Title: Plasma phosphatidylcholines, sphingomyelins and acylcarnitines in lean, diet-induced obese, gastric-bypass and fecal-transplant rats

Male Wistar rats were kept either on standard chow (lean) or given a choice of chow and high-fat diet to induce obesity. Some obese rats underwent Roux-en-Y gastric bypass, which reroutes food past most of the stomach and upper small intestine. Others received weekly oral transfers of stool from bypass rats, were pair-fed to a lower intake, or had bypass followed by a broad antibiotic cocktail in their drinking water to deplete gut bacteria. Plasma lipids and acylcarnitines were quantified with a targeted kit that reports phospholipids by summed chain length and double bonds.

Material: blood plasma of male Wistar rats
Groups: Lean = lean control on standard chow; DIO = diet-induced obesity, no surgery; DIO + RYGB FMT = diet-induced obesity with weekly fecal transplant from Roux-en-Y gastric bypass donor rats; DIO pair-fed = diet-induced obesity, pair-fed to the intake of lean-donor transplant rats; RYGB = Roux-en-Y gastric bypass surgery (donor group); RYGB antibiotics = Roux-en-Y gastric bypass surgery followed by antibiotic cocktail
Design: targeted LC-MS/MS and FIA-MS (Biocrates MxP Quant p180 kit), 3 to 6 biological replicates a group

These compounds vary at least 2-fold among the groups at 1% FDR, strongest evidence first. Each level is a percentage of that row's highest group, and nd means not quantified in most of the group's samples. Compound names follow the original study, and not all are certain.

PC 30:2	Lean = 3, DIO = 34, DIO + RYGB FMT = 27, DIO pair-fed = 56, RYGB = 59, RYGB antibiotics = 100
PC 30:0	Lean = 8, DIO = 56, DIO + RYGB FMT = 51, DIO pair-fed = 100, RYGB = 68, RYGB antibiotics = 58
PC 38:1	Lean = 3, DIO = 100, DIO + RYGB FMT = 71, DIO pair-fed = 66, RYGB = 76, RYGB antibiotics = 45
PC 32:2	Lean = 12, DIO = 59, DIO + RYGB FMT = 62, DIO pair-fed = 100, RYGB = 97, RYGB antibiotics = 78
PC 34:4	Lean = 21, DIO = 77, DIO + RYGB FMT = 75, DIO pair-fed = 100, RYGB = 91, RYGB antibiotics = 52
PC 36:6	Lean = 25, DIO = 75, DIO + RYGB FMT = 59, DIO pair-fed = 73, RYGB = 100, RYGB antibiotics = 71
SM with a 26:1 acyl chain	Lean = 95, DIO = 92, DIO + RYGB FMT = 100, DIO pair-fed = 97, RYGB = 32, RYGB antibiotics = 36
LPC 20:3	Lean = 40, DIO = 100, DIO + RYGB FMT = 86, DIO pair-fed = 84, RYGB = 54, RYGB antibiotics = 31
PC 24:0	Lean = 20, DIO = 63, DIO + RYGB FMT = 53, DIO pair-fed = 100, RYGB = 34, RYGB antibiotics = 38
PC 36:2	Lean = 37, DIO = 82, DIO + RYGB FMT = 84, DIO pair-fed = 100, RYGB = 54, RYGB antibiotics = 55
LPC 14:0	Lean = 32, DIO = 71, DIO + RYGB FMT = 77, DIO pair-fed = 90, RYGB = 100, RYGB antibiotics = 74
SM with a 18:0 acyl chain	Lean = 34, DIO = 100, DIO + RYGB FMT = 88, DIO pair-fed = 71, RYGB = 53, RYGB antibiotics = 85
CAR 3:0	Lean = 32, DIO = 33, DIO + RYGB FMT = 28, DIO pair-fed = 43, RYGB = 100, RYGB antibiotics = 60
SM 24:1;O3	Lean = 98, DIO = 100, DIO + RYGB FMT = 93, DIO pair-fed = 97, RYGB = 41, RYGB antibiotics = 54
SM with a 18:1 acyl chain	Lean = 41, DIO = 98, DIO + RYGB FMT = 100, DIO pair-fed = 85, RYGB = 52, RYGB antibiotics = 69
PC 38:3	Lean = 43, DIO = 100, DIO + RYGB FMT = 93, DIO pair-fed = 93, RYGB = 65, RYGB antibiotics = 56
LPC 17:0	Lean = 100, DIO = 46, DIO + RYGB FMT = 52, DIO pair-fed = 50, RYGB = 68, RYGB antibiotics = 44
LPC 16:1	Lean = 100, DIO = 73, DIO + RYGB FMT = 63, DIO pair-fed = 66, RYGB = 59, RYGB antibiotics = 31
Carnitine	Lean = 100, DIO = 56, DIO + RYGB FMT = 75, DIO pair-fed = 79, RYGB = 50, RYGB antibiotics = 48
PC O-30:0	Lean = 41, DIO = 81, DIO + RYGB FMT = 82, DIO pair-fed = 97, RYGB = 100, RYGB antibiotics = 68
PC 36:1	Lean = 37, DIO = 82, DIO + RYGB FMT = 89, DIO pair-fed = 100, RYGB = 58, RYGB antibiotics = 61
PC 36:0	Lean = 47, DIO = 100, DIO + RYGB FMT = 88, DIO pair-fed = 91, RYGB = 48, RYGB antibiotics = 45
CAR 12:0	Lean = 47, DIO = 100, DIO + RYGB FMT = 86, DIO pair-fed = 88, RYGB = 66, RYGB antibiotics = 73

Several short- and medium-chain phosphatidylcholines, such as PC 30:2, PC 30:0 and PC 34:4, are lowest in the chow-fed lean rats and higher in all groups with access to high-fat diet. Sphingomyelins such as SM 24:1;O3 and the species with a 26:1 chain are lower in both bypass groups than in the obese groups, while LPC 17:0, LPC 16:1 and free carnitine peak in lean rats. The lean group differs from the others in diet as well as body weight, so its contrasts mix both effects.